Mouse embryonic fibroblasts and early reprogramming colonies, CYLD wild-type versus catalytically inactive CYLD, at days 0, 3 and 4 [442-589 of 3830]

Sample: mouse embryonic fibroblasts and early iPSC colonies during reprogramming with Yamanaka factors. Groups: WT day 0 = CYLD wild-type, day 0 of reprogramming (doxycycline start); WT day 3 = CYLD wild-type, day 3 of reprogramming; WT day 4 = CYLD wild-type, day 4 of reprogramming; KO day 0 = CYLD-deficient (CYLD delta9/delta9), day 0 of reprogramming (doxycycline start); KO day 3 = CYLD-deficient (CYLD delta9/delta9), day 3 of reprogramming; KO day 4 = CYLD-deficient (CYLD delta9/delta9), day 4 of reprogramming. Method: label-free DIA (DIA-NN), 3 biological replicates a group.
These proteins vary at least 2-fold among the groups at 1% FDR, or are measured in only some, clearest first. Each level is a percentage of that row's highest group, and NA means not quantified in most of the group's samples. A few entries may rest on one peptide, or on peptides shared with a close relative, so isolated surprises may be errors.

* Macrophage migration inhibitory factor (Mif) [P34884] [WT day 0 = 21, WT day 3 = 100, WT day 4 = 70, KO day 0 = 7, KO day 3 = 32, KO day 4 = 15]
* Complex I assembly factor ACAD9, mitochondrial (Acad9) [Q8JZN5] [WT day 0 = 26, WT day 3 = 61, WT day 4 = 72, KO day 0 = 51, KO day 3 = 95, KO day 4 = 100]
* 14 kDa phosphohistidine phosphatase (Phpt1) [Q9DAK9] [WT day 0 = 57, WT day 3 = 100, WT day 4 = 97, KO day 0 = 25, KO day 3 = 25, KO day 4 = 19]
* Ezrin (Ezr/Msn/Rdx) [P26040] [WT day 0 = 100, WT day 3 = 51, WT day 4 = 66, KO day 0 = 47, KO day 3 = 28, KO day 4 = 24]
* Copper transport protein ATOX1 (Atox1) [O08997] [WT day 0 = NA, WT day 3 = 100, WT day 4 = 65, KO day 0 = NA, KO day 3 = 8, KO day 4 = NA]
* CCN family member 4 (Ccn4) [O54775] [WT day 0 = 63, WT day 3 = 17, WT day 4 = NA, KO day 0 = 100, KO day 3 = 25, KO day 4 = 11]
* Superoxide dismutase [Cu-Zn] (Sod1) [P08228] [WT day 0 = 17, WT day 3 = 84, WT day 4 = 100, KO day 0 = 19, KO day 3 = 26, KO day 4 = 21]
* N-alpha-acetyltransferase 10 (Naa10) [Q9QY36] [WT day 0 = 38, WT day 3 = 100, WT day 4 = 100, KO day 0 = 24, KO day 3 = 54, KO day 4 = 57]
* Chromodomain-helicase-DNA-binding protein 1-like (Chd1l) [Q9CXF7] [WT day 0 = 63, WT day 3 = 100, WT day 4 = 97, KO day 0 = 22, KO day 3 = 69, KO day 4 = 83]
* Serpin B6 (Serpinb6) [Q60854] [WT day 0 = 70, WT day 3 = 77, WT day 4 = 100, KO day 0 = 35, KO day 3 = 33, KO day 4 = 26]
* Adhesion G protein-coupled receptor A2 (Adgra2) [Q91ZV8] [WT day 0 = 87, WT day 3 = 30, WT day 4 = 23, KO day 0 = 100, KO day 3 = 45, KO day 4 = 32]
* Glucose-6-phosphate isomerase (Gpi) [P06745] [WT day 0 = 34, WT day 3 = 95, WT day 4 = 100, KO day 0 = 23, KO day 3 = 36, KO day 4 = 30]
* tRNA (uracil-5-)-methyltransferase homolog A (Trmt2a) [Q8BNV1] [WT day 0 = 33, WT day 3 = 100, WT day 4 = 93, KO day 0 = 29, KO day 3 = 77, KO day 4 = 87]
* Ubiquitin-conjugating enzyme E2 T (Ube2t) [Q9CQ37] [WT day 0 = 74, WT day 3 = 91, WT day 4 = 100, KO day 0 = 14, KO day 3 = 16, KO day 4 = 36]
* Mitogen-activated protein kinase kinase kinase 7 (Map3k7) [Q62073] [WT day 0 = 100, WT day 3 = 78, WT day 4 = 81, KO day 0 = 40, KO day 3 = 22, KO day 4 = 29]
* C-Maf-inducing protein (Cmip) [Q9D486] [WT day 0 = 23, WT day 3 = 77, WT day 4 = 100, KO day 0 = 24, KO day 3 = 62, KO day 4 = 81]
* Autophagy-related protein 16-1 (Atg16l1) [Q8C0J2] [WT day 0 = 57, WT day 3 = 86, WT day 4 = 100, KO day 0 = 32, KO day 3 = 27, KO day 4 = 19]
* Nucleolar protein 6 (Nol6) [Q8R5K4] [WT day 0 = 29, WT day 3 = 53, WT day 4 = 53, KO day 0 = 47, KO day 3 = 87, KO day 4 = 100]
* Nucleolar transcription factor 1 (Ubtf) [P25976] [WT day 0 = 29, WT day 3 = 70, WT day 4 = 62, KO day 0 = 47, KO day 3 = 100, KO day 4 = 98]
* RIKEN cDNA 0610012G03 gene (0610012G03Rik) [A0A0J9YTR2] [WT day 0 = 26, WT day 3 = 61, WT day 4 = 64, KO day 0 = 45, KO day 3 = 89, KO day 4 = 100]
* Ras GTPase-activating protein 4 (Rasa4) [Q6PFQ7] [WT day 0 = 72, WT day 3 = 20, WT day 4 = NA, KO day 0 = 100, KO day 3 = 21, KO day 4 = 26]
* Matrix remodeling-associated protein 8 (Mxra8) [Q9DBV4] [WT day 0 = 100, WT day 3 = 19, WT day 4 = 21, KO day 0 = 76, KO day 3 = 47, KO day 4 = NA]
* Alpha-actinin-4 (Actn4/Actn1) [P57780] [WT day 0 = 100, WT day 3 = 45, WT day 4 = 63, KO day 0 = 80, KO day 3 = 44, KO day 4 = 28]
* Ankycorbin (Rai14) [Q9EP71] [WT day 0 = 87, WT day 3 = 29, WT day 4 = 36, KO day 0 = 100, KO day 3 = 35, KO day 4 = 29]
* Procollagen C-endopeptidase enhancer 2 (Pcolce2) [Q8R4W6] [WT day 0 = NA, WT day 3 = 16, WT day 4 = 14, KO day 0 = NA, KO day 3 = 93, KO day 4 = 100]
* Ribose-phosphate pyrophosphokinase 2 (Prps2) [Q9CS42] [WT day 0 = 52, WT day 3 = 93, WT day 4 = 100, KO day 0 = 31, KO day 3 = 72, KO day 4 = 73]
* Glycine--tRNA ligase (Gars1) [Q9CZD3] [WT day 0 = 34, WT day 3 = 100, WT day 4 = 100, KO day 0 = 23, KO day 3 = 53, KO day 4 = 49]
* Extended synaptotagmin-2 (Esyt2) [Q3TZZ7] [WT day 0 = 100, WT day 3 = 23, WT day 4 = 32, KO day 0 = 81, KO day 3 = 46, KO day 4 = 40]
* Activator of 90 kDa heat shock protein ATPase homolog 1 (Ahsa1) [Q8BK64] [WT day 0 = 52, WT day 3 = 99, WT day 4 = 100, KO day 0 = 26, KO day 3 = 49, KO day 4 = 46]
* Fos-related antigen 2 (Fosl2) [P47930] [WT day 0 = 57, WT day 3 = 20, WT day 4 = 32, KO day 0 = 100, KO day 3 = 53, KO day 4 = 40]
* Ceramide synthase 6 (Cers6) [Q8C172] [WT day 0 = 92, WT day 3 = 19, WT day 4 = 31, KO day 0 = 100, KO day 3 = 49, KO day 4 = 39]
* Deoxycytidine kinase (Dck) [P43346] [WT day 0 = 93, WT day 3 = 100, WT day 4 = 90, KO day 0 = 18, KO day 3 = 30, KO day 4 = 42]
* Actin-related protein 2/3 complex subunit 1A (Arpc1a) [Q9R0Q6] [WT day 0 = 24, WT day 3 = 60, WT day 4 = 100, KO day 0 = 23, KO day 3 = 28, KO day 4 = 27]
* Phosphatidylinositol transfer protein beta isoform (Pitpnb) [P53811] [WT day 0 = 53, WT day 3 = 88, WT day 4 = 100, KO day 0 = 22, KO day 3 = 30, KO day 4 = 34]
* Biglycan (Bgn) [P28653] [WT day 0 = 60, WT day 3 = 21, WT day 4 = 16, KO day 0 = 100, KO day 3 = 39, KO day 4 = 29]
* Prostacyclin synthase (Ptgis) [O35074] [WT day 0 = 90, WT day 3 = 22, WT day 4 = 24, KO day 0 = 100, KO day 3 = 41, KO day 4 = 45]
* RB1-inducible coiled-coil protein 1 (Rb1cc1) [Q9ESK9] [WT day 0 = 100, WT day 3 = 36, WT day 4 = 46, KO day 0 = 60, KO day 3 = 24, KO day 4 = 25]
* Paired mesoderm homeobox protein 1 (Prrx1) [P63013] [WT day 0 = 100, WT day 3 = 55, WT day 4 = 62, KO day 0 = 89, KO day 3 = 32, KO day 4 = 25]
* Calcium-binding protein 39 (Cab39/Cab39l) [Q06138] [WT day 0 = 37, WT day 3 = 89, WT day 4 = 100, KO day 0 = 23, KO day 3 = 38, KO day 4 = 37]
* Dystroglycan 1 (Dag1) [Q62165] [WT day 0 = 60, WT day 3 = 27, WT day 4 = 22, KO day 0 = 100, KO day 3 = 26, KO day 4 = 24]
* Zinc-regulated GTPase metalloprotein activator 1 (Zng1) [Q8VEH6] [WT day 0 = 40, WT day 3 = 100, WT day 4 = 90, KO day 0 = 10, KO day 3 = 54, KO day 4 = 66]
* U3 small nucleolar RNA-associated protein 18 homolog (Utp18) [Q5SSI6] [WT day 0 = 31, WT day 3 = 59, WT day 4 = 50, KO day 0 = 46, KO day 3 = 84, KO day 4 = 100]
* Methionine adenosyltransferase 2 subunit beta (Mat2b) [Q99LB6] [WT day 0 = 41, WT day 3 = 98, WT day 4 = 100, KO day 0 = 27, KO day 3 = 68, KO day 4 = 65]
* Phostensin (Ppp1r18) [Q8BQ30] [WT day 0 = 100, WT day 3 = 53, WT day 4 = 58, KO day 0 = 100, KO day 3 = 34, KO day 4 = 29]
* Basement membrane-specific heparan sulfate proteoglycan core protein (Hspg2) [Q05793] [WT day 0 = 41, WT day 3 = 15, WT day 4 = 17, KO day 0 = 54, KO day 3 = 100, KO day 4 = 68]
* Multifunctional protein CAD (Cad) [B2RQC6] [WT day 0 = 40, WT day 3 = 100, WT day 4 = 84, KO day 0 = 28, KO day 3 = 77, KO day 4 = 82]
* Neuroguidin (Ngdn) [Q9DB96] [WT day 0 = 31, WT day 3 = 58, WT day 4 = 54, KO day 0 = 46, KO day 3 = 87, KO day 4 = 100]
* Cadherin-11 (Cdh11) [P55288] [WT day 0 = 67, WT day 3 = 34, WT day 4 = 26, KO day 0 = 100, KO day 3 = 30, KO day 4 = 8]
* Protein RCC2 (Rcc2) [Q8BK67] [WT day 0 = 30, WT day 3 = 100, WT day 4 = 89, KO day 0 = 25, KO day 3 = 50, KO day 4 = 51]
* Nitric oxide-associated protein 1 (Noa1) [Q9JJG9] [WT day 0 = 30, WT day 3 = 80, WT day 4 = 80, KO day 0 = 38, KO day 3 = 86, KO day 4 = 100]
* Selenoprotein K (Selenok) [Q9JLJ1] [WT day 0 = 81, WT day 3 = 21, WT day 4 = 33, KO day 0 = 100, KO day 3 = 40, KO day 4 = 43]
* Cadherin-2 (Cdh2) [P15116] [WT day 0 = 55, WT day 3 = 24, WT day 4 = 29, KO day 0 = 100, KO day 3 = 36, KO day 4 = 29]
* m7GpppX diphosphatase (Dcps) [Q9DAR7] [WT day 0 = 45, WT day 3 = 98, WT day 4 = 100, KO day 0 = 24, KO day 3 = 38, KO day 4 = 39]
* LIM domain-containing protein 2 (Limd2) [Q8BGB5] [WT day 0 = 100, WT day 3 = 60, WT day 4 = 86, KO day 0 = 65, KO day 3 = 36, KO day 4 = 26]
* Fibronectin type III domain-containing protein 3B (Fndc3b) [Q6NWW9] [WT day 0 = 82, WT day 3 = 26, WT day 4 = 31, KO day 0 = 100, KO day 3 = 45, KO day 4 = 38]
* Nardilysin (Nrdc) [Q8BHG1] [WT day 0 = 42, WT day 3 = 73, WT day 4 = 100, KO day 0 = 26, KO day 3 = 40, KO day 4 = 35]
* Tyrosine--tRNA ligase, cytoplasmic (Yars1) [Q91WQ3] [WT day 0 = 33, WT day 3 = 100, WT day 4 = 91, KO day 0 = 21, KO day 3 = 43, KO day 4 = 40]
* DNA-directed RNA polymerase I subunit RPA2 (Polr1b) [P70700] [WT day 0 = 31, WT day 3 = 56, WT day 4 = 52, KO day 0 = 43, KO day 3 = 81, KO day 4 = 100]
* Huntingtin-interacting protein K (Hypk) [Q9CR41] [WT day 0 = 63, WT day 3 = 100, WT day 4 = 69, KO day 0 = 12, KO day 3 = 45, KO day 4 = 37]
* Protein PRRC2B (Prrc2b) [Q7TPM1] [WT day 0 = 100, WT day 3 = 51, WT day 4 = 55, KO day 0 = 83, KO day 3 = 25, KO day 4 = 30]
* Fructose-bisphosphate aldolase A (Aldoa) [P05064] [WT day 0 = 73, WT day 3 = 75, WT day 4 = 100, KO day 0 = 33, KO day 3 = 35, KO day 4 = 26]
* Protein CMSS1 (Cmss1) [Q9CZT6] [WT day 0 = 25, WT day 3 = 65, WT day 4 = 55, KO day 0 = 30, KO day 3 = 88, KO day 4 = 100]
* Fibroblast growth factor receptor substrate 2 (Frs2) [Q8C180] [WT day 0 = 72, WT day 3 = 21, WT day 4 = 31, KO day 0 = 100, KO day 3 = 29, KO day 4 = 25]
* Nucleolar RNA helicase 2 (Ddx21) [Q9JIK5] [WT day 0 = 29, WT day 3 = 53, WT day 4 = 49, KO day 0 = 45, KO day 3 = 81, KO day 4 = 100]
* Acetyl-CoA acetyltransferase, cytosolic (Acat2) [Q8CAY6] [WT day 0 = 100, WT day 3 = 93, WT day 4 = 88, KO day 0 = 43, KO day 3 = 34, KO day 4 = 25]
* Transmembrane protein 87A (Tmem87a) [Q8BXN9] [WT day 0 = 21, WT day 3 = 50, WT day 4 = 54, KO day 0 = 73, KO day 3 = 99, KO day 4 = 100]
* Glucose 1,6-bisphosphate synthase (Pgm2l1) [Q8CAA7] [WT day 0 = 27, WT day 3 = 78, WT day 4 = 100, KO day 0 = NA, KO day 3 = 19, KO day 4 = 22]
* Membrane-associated progesterone receptor component 1 (Pgrmc1) [O55022] [WT day 0 = 91, WT day 3 = 22, WT day 4 = 20, KO day 0 = 100, KO day 3 = 64, KO day 4 = 60]
* Filamin-binding LIM protein 1 (Fblim1) [Q71FD7] [WT day 0 = 100, WT day 3 = 21, WT day 4 = 36, KO day 0 = 70, KO day 3 = 36, KO day 4 = 20]
* Prostaglandin reductase 1 (Ptgr1) [Q91YR9] [WT day 0 = 100, WT day 3 = 56, WT day 4 = 76, KO day 0 = 27, KO day 3 = 44, KO day 4 = 41]
* BTB/POZ domain-containing adapter for CUL3-mediated RhoA degradation protein 2 (Tnfaip1) [O70479] [WT day 0 = 100, WT day 3 = 11, WT day 4 = 17, KO day 0 = 27, KO day 3 = 15, KO day 4 = 17]
* Zinc finger E-box-binding homeobox 1 (Zeb1/Zeb2) [Q64318] [WT day 0 = 86, WT day 3 = 18, WT day 4 = 26, KO day 0 = 100, KO day 3 = 31, KO day 4 = 28]
* Neuropilin-1 (Nrp1) [P97333] [WT day 0 = 79, WT day 3 = 15, WT day 4 = 23, KO day 0 = 100, KO day 3 = 48, KO day 4 = 29]
* Vacuolar protein sorting-associated protein 37A (Vps37a) [Q8CHS8] [WT day 0 = 100, WT day 3 = 49, WT day 4 = 61, KO day 0 = 39, KO day 3 = 20, KO day 4 = 22]
* Ras-related protein Rab-34 (Rab34) [Q64008] [WT day 0 = 80, WT day 3 = 34, WT day 4 = 31, KO day 0 = 100, KO day 3 = 46, KO day 4 = 35]
* Serine protease HTRA1 (Htra1) [Q9R118] [WT day 0 = 35, WT day 3 = NA, WT day 4 = 22, KO day 0 = 80, KO day 3 = 100, KO day 4 = 39]
* Eukaryotic translation initiation factor 4H (Eif4h) [Q9WUK2] [WT day 0 = 56, WT day 3 = 100, WT day 4 = 95, KO day 0 = 26, KO day 3 = 30, KO day 4 = 30]
* Tubulin-folding cofactor B (Tbcb) [Q9D1E6] [WT day 0 = 73, WT day 3 = 83, WT day 4 = 100, KO day 0 = 24, KO day 3 = 37, KO day 4 = 39]
* pre-rRNA 2'-O-ribose RNA methyltransferase FTSJ3 (Ftsj3) [Q9DBE9] [WT day 0 = 33, WT day 3 = 57, WT day 4 = 56, KO day 0 = 52, KO day 3 = 83, KO day 4 = 100]
* Kelch-like ECH-associated protein 1 (Keap1) [Q9Z2X8] [WT day 0 = 39, WT day 3 = 100, WT day 4 = 94, KO day 0 = 13, KO day 3 = 65, KO day 4 = 61]
* Proteasome inhibitor PI31 subunit (Psmf1) [Q8BHL8] [WT day 0 = 59, WT day 3 = 98, WT day 4 = 100, KO day 0 = 33, KO day 3 = 26, KO day 4 = 27]
* Torsin-1A-interacting protein 1 (Tor1aip1) [Q921T2] [WT day 0 = 58, WT day 3 = 24, WT day 4 = 29, KO day 0 = 100, KO day 3 = 60, KO day 4 = 46]
* Snurportin-1 (Snupn) [Q80W37] [WT day 0 = 59, WT day 3 = 100, WT day 4 = 99, KO day 0 = 23, KO day 3 = 69, KO day 4 = 80]
* Phosphoacetylglucosamine mutase (Pgm3) [Q9CYR6] [WT day 0 = 40, WT day 3 = 88, WT day 4 = 100, KO day 0 = 20, KO day 3 = 36, KO day 4 = 32]
* Annexin A6 (Anxa6) [P14824] [WT day 0 = 65, WT day 3 = 37, WT day 4 = 47, KO day 0 = 100, KO day 3 = 33, KO day 4 = 29]
* Vacuolar protein sorting-associated protein 53 homolog (Vps53) [Q8CCB4] [WT day 0 = 67, WT day 3 = 86, WT day 4 = 100, KO day 0 = 29, KO day 3 = 53, KO day 4 = 59]
* Mitotic interactor and substrate of PLK1 (Misp) [Q9D279] [WT day 0 = NA, WT day 3 = 34, WT day 4 = 100, KO day 0 = 70, KO day 3 = NA, KO day 4 = 12]
* Gap junction alpha-1 protein (Gja1) [P23242] [WT day 0 = 80, WT day 3 = 33, WT day 4 = 39, KO day 0 = 100, KO day 3 = 39, KO day 4 = 38]
* Protein KRBA1 (Krba1) [Q6NXZ1] [WT day 0 = 100, WT day 3 = 13, WT day 4 = NA, KO day 0 = NA, KO day 3 = NA, KO day 4 = NA]
* Histidine--tRNA ligase, cytoplasmic (Hars1) [Q61035] [WT day 0 = 39, WT day 3 = 98, WT day 4 = 100, KO day 0 = 25, KO day 3 = 36, KO day 4 = 34]
* Protein canopy homolog 4 (Cnpy4) [Q8BQ47] [WT day 0 = 46, WT day 3 = 28, WT day 4 = 28, KO day 0 = 100, KO day 3 = 52, KO day 4 = 47]
* Protein diaphanous homolog 1 (Diaph1) [O08808] [WT day 0 = 50, WT day 3 = 88, WT day 4 = 100, KO day 0 = 25, KO day 3 = 40, KO day 4 = 43]
* Reticulocalbin-2 (Rcn2) [Q8BP92] [WT day 0 = 38, WT day 3 = 11, WT day 4 = 10, KO day 0 = 100, KO day 3 = 39, KO day 4 = 21]
* Inosine triphosphate pyrophosphatase (Itpa) [Q9D892] [WT day 0 = 68, WT day 3 = 100, WT day 4 = 99, KO day 0 = 24, KO day 3 = 33, KO day 4 = 34]
* NADH dehydrogenase [ubiquinone] 1 alpha subcomplex subunit 1 (Ndufa1) [O35683] [WT day 0 = 58, WT day 3 = 23, WT day 4 = 31, KO day 0 = 100, KO day 3 = 70, KO day 4 = 58]
* Histone deacetylase complex subunit SAP30 (Sap30) [O88574] [WT day 0 = 23, WT day 3 = 60, WT day 4 = 54, KO day 0 = 49, KO day 3 = 81, KO day 4 = 100]
* Mitochondrial import receptor subunit TOM34 (Tomm34) [Q9CYG7] [WT day 0 = 40, WT day 3 = 90, WT day 4 = 100, KO day 0 = 27, KO day 3 = 56, KO day 4 = 53]
* Amyloid-beta precursor protein (App) [P12023] [WT day 0 = 71, WT day 3 = 29, WT day 4 = 26, KO day 0 = 100, KO day 3 = 68, KO day 4 = 61]
* Small ribosomal subunit protein mS35 (Mrps35) [Q8BJZ4] [WT day 0 = 30, WT day 3 = 53, WT day 4 = 54, KO day 0 = 68, KO day 3 = 90, KO day 4 = 100]
* ATPase inhibitor, mitochondrial (Atp5if1) [O35143] [WT day 0 = 39, WT day 3 = 21, WT day 4 = 17, KO day 0 = 100, KO day 3 = 51, KO day 4 = 52]
* Inosine-5'-monophosphate dehydrogenase 2 (Impdh2) [P24547] [WT day 0 = 51, WT day 3 = 100, WT day 4 = 89, KO day 0 = 29, KO day 3 = 62, KO day 4 = 64]
* GDP-L-fucose synthase (Gfus) [P23591] [WT day 0 = 63, WT day 3 = 76, WT day 4 = 100, KO day 0 = 21, KO day 3 = 35, KO day 4 = 36]
* Phosphatidylinositol 4-phosphate 5-kinase type-1 alpha (Pip5k1a) [P70182] [WT day 0 = 100, WT day 3 = 37, WT day 4 = 40, KO day 0 = 99, KO day 3 = 40, KO day 4 = 33]
* Myosin-9 (Myh9) [Q8VDD5] [WT day 0 = 65, WT day 3 = 29, WT day 4 = 38, KO day 0 = 100, KO day 3 = 35, KO day 4 = 27]
* Nicotinate phosphoribosyltransferase (Naprt) [Q8CC86] [WT day 0 = 95, WT day 3 = 100, WT day 4 = 71, KO day 0 = NA, KO day 3 = 12, KO day 4 = 14]
* Aminopeptidase N (Anpep) [P97449] [WT day 0 = 20, WT day 3 = 67, WT day 4 = 49, KO day 0 = 28, KO day 3 = 61, KO day 4 = 100]
* UMP-CMP kinase (Cmpk1) [Q9DBP5] [WT day 0 = 55, WT day 3 = 84, WT day 4 = 100, KO day 0 = 22, KO day 3 = 38, KO day 4 = 35]
* EGF-containing fibulin-like extracellular matrix protein 1 (Efemp1) [Q8BPB5] [WT day 0 = 99, WT day 3 = 17, WT day 4 = 24, KO day 0 = 100, KO day 3 = 26, KO day 4 = 30]
* Ribosomal RNA-processing protein 7 homolog A (Rrp7a) [Q9D1C9] [WT day 0 = 29, WT day 3 = 65, WT day 4 = 59, KO day 0 = 49, KO day 3 = 93, KO day 4 = 100]
* Tetratricopeptide repeat protein 4 (Ttc4) [Q8R3H9] [WT day 0 = 52, WT day 3 = 100, WT day 4 = 100, KO day 0 = 26, KO day 3 = 47, KO day 4 = 54]
* Prefoldin subunit 3 (Vbp1) [P61759] [WT day 0 = 69, WT day 3 = 99, WT day 4 = 100, KO day 0 = 26, KO day 3 = 46, KO day 4 = 49]
* Cysteine desulfurase (Nfs1) [Q9Z1J3] [WT day 0 = 29, WT day 3 = 48, WT day 4 = 59, KO day 0 = 57, KO day 3 = 100, KO day 4 = 95]
* Ubiquitin-conjugating enzyme E2 K (Ube2k) [P61087] [WT day 0 = 54, WT day 3 = 88, WT day 4 = 100, KO day 0 = 24, KO day 3 = 35, KO day 4 = 33]
* Cytochrome c oxidase subunit 1 (Mtco1) [P00397] [WT day 0 = 86, WT day 3 = 17, WT day 4 = 21, KO day 0 = 100, KO day 3 = 56, KO day 4 = 39]
* Large ribosomal subunit protein bL20m (Mrpl20) [Q9CQL4] [WT day 0 = 24, WT day 3 = 50, WT day 4 = 50, KO day 0 = 52, KO day 3 = 92, KO day 4 = 100]
* Transmembrane protein 176A (Tmem176a) [Q9DCS1] [WT day 0 = 35, WT day 3 = NA, WT day 4 = NA, KO day 0 = 100, KO day 3 = 14, KO day 4 = NA]
* Rho guanine nucleotide exchange factor 40 (Arhgef40) [Q3UPH7] [WT day 0 = 77, WT day 3 = 36, WT day 4 = 36, KO day 0 = 100, KO day 3 = 32, KO day 4 = 30]
* NADH-ubiquinone oxidoreductase chain 4 (Mtnd4) [P03911] [WT day 0 = 86, WT day 3 = 23, WT day 4 = 24, KO day 0 = 100, KO day 3 = 64, KO day 4 = 60]
* PDZ and LIM domain protein 7 (Pdlim7) [Q3TJD7] [WT day 0 = 100, WT day 3 = 48, WT day 4 = 67, KO day 0 = 65, KO day 3 = 43, KO day 4 = 28]
* Ras and Rab interactor 1 (Rin1) [Q921Q7] [WT day 0 = 100, WT day 3 = 51, WT day 4 = 70, KO day 0 = 40, KO day 3 = 31, KO day 4 = 26]
* SUMO-activating enzyme subunit 2 (Uba2) [Q9Z1F9] [WT day 0 = 65, WT day 3 = 100, WT day 4 = 96, KO day 0 = 30, KO day 3 = 49, KO day 4 = 44]
* Extended synaptotagmin-1 (Esyt1) [Q3U7R1] [WT day 0 = 74, WT day 3 = 24, WT day 4 = 38, KO day 0 = 100, KO day 3 = 59, KO day 4 = 46]
* Stomatin (Stom) [P54116] [WT day 0 = 42, WT day 3 = 17, WT day 4 = 28, KO day 0 = 100, KO day 3 = 78, KO day 4 = 44]
* EEF1A lysine methyltransferase 1 (Eef1akmt1) [Q9CY45] [WT day 0 = 34, WT day 3 = 93, WT day 4 = 100, KO day 0 = 17, KO day 3 = 54, KO day 4 = 53]
* Bone morphogenetic protein 1 (Bmp1) [P98063] [WT day 0 = 53, WT day 3 = 23, WT day 4 = 27, KO day 0 = 86, KO day 3 = 100, KO day 4 = 73]
* Protein MEMO1 (Memo1) [Q91VH6] [WT day 0 = 48, WT day 3 = 100, WT day 4 = 84, KO day 0 = 20, KO day 3 = 45, KO day 4 = 43]
* Ubiquitin-conjugating enzyme E2 L3 (Ube2l3) [P68037] [WT day 0 = 44, WT day 3 = 85, WT day 4 = 100, KO day 0 = 22, KO day 3 = 29, KO day 4 = 25]
* Quinone oxidoreductase (Cryz) [P47199] [WT day 0 = 51, WT day 3 = 100, WT day 4 = 91, KO day 0 = 28, KO day 3 = 45, KO day 4 = 45]
* ATPase family AAA domain-containing protein 3A (Atad3a) [Q925I1] [WT day 0 = 32, WT day 3 = 61, WT day 4 = 61, KO day 0 = 47, KO day 3 = 93, KO day 4 = 100]
* ERO1-like protein beta (Ero1b) [Q8R2E9] [WT day 0 = 100, WT day 3 = NA, WT day 4 = NA, KO day 0 = 52, KO day 3 = 23, KO day 4 = 22]
* Spermidine synthase (Srm) [Q64674] [WT day 0 = 45, WT day 3 = 100, WT day 4 = 91, KO day 0 = 22, KO day 3 = 51, KO day 4 = 49]
* Lysine-specific histone demethylase 1B (Kdm1b) [Q8CIG3] [WT day 0 = 27, WT day 3 = 100, WT day 4 = 79, KO day 0 = 39, KO day 3 = 81, KO day 4 = 87]
* Basigin (Bsg) [P18572] [WT day 0 = 26, WT day 3 = 50, WT day 4 = 53, KO day 0 = 41, KO day 3 = 94, KO day 4 = 100]
* Phosphoribosylformylglycinamidine synthase (Pfas) [Q5SUR0] [WT day 0 = 58, WT day 3 = 100, WT day 4 = 90, KO day 0 = 27, KO day 3 = 32, KO day 4 = 34]
* Golgi integral membrane protein 4 (Golim4) [Q8BXA1] [WT day 0 = 78, WT day 3 = 25, WT day 4 = 34, KO day 0 = 100, KO day 3 = 52, KO day 4 = 40]
* U3 small nucleolar ribonucleoprotein protein IMP3 (Imp3) [Q921Y2] [WT day 0 = 29, WT day 3 = 46, WT day 4 = 48, KO day 0 = 39, KO day 3 = 77, KO day 4 = 100]
* Adhesion G protein-coupled receptor E5 (Adgre5) [Q9Z0M6] [WT day 0 = 35, WT day 3 = 43, WT day 4 = 50, KO day 0 = 29, KO day 3 = 94, KO day 4 = 100]
* Cytochrome c oxidase subunit 7C, mitochondrial (Cox7c) [P17665] [WT day 0 = 53, WT day 3 = 24, WT day 4 = 24, KO day 0 = 100, KO day 3 = 75, KO day 4 = 57]
* Tapasin (Tapbp) [Q9R233] [WT day 0 = 42, WT day 3 = 11, WT day 4 = 22, KO day 0 = 100, KO day 3 = 89, KO day 4 = 52]
* Large ribosomal subunit protein bL12m (Mrpl12) [Q9DB15] [WT day 0 = 12, WT day 3 = 42, WT day 4 = 30, KO day 0 = 33, KO day 3 = 100, KO day 4 = 76]
* Hydroxymethylglutaryl-CoA synthase, cytoplasmic (Hmgcs1) [Q8JZK9] [WT day 0 = 56, WT day 3 = 90, WT day 4 = 100, KO day 0 = 25, KO day 3 = 45, KO day 4 = 44]
* Glutathione S-transferase P 1 (Gstp1) [P19157] [WT day 0 = 71, WT day 3 = 90, WT day 4 = 100, KO day 0 = 25, KO day 3 = 40, KO day 4 = 38]
* RecQ-like DNA helicase BLM (Blm) [O88700] [WT day 0 = 19, WT day 3 = 58, WT day 4 = 38, KO day 0 = 24, KO day 3 = 69, KO day 4 = 100]
* Peptidyl-prolyl cis-trans isomerase FKBP11 (Fkbp11) [Q9D1M7] [WT day 0 = 22, WT day 3 = 48, WT day 4 = 40, KO day 0 = 41, KO day 3 = 100, KO day 4 = 95]
* Glia-derived nexin (Serpine2) [Q07235] [WT day 0 = 57, WT day 3 = 34, WT day 4 = 24, KO day 0 = 90, KO day 3 = 83, KO day 4 = 100]
* Small EDRK-rich factor 2 (Serf2) [P84102] [WT day 0 = 100, WT day 3 = 87, WT day 4 = 80, KO day 0 = 42, KO day 3 = 26, KO day 4 = 27]
* DnaJ homolog subfamily C member 17 (Dnajc17) [Q91WT4] [WT day 0 = 55, WT day 3 = 100, WT day 4 = 95, KO day 0 = 18, KO day 3 = 46, KO day 4 = 47]
* Probable aminopeptidase NPEPL1 (Npepl1) [Q6NSR8] [WT day 0 = 97, WT day 3 = 85, WT day 4 = 100, KO day 0 = 52, KO day 3 = 39, KO day 4 = 29]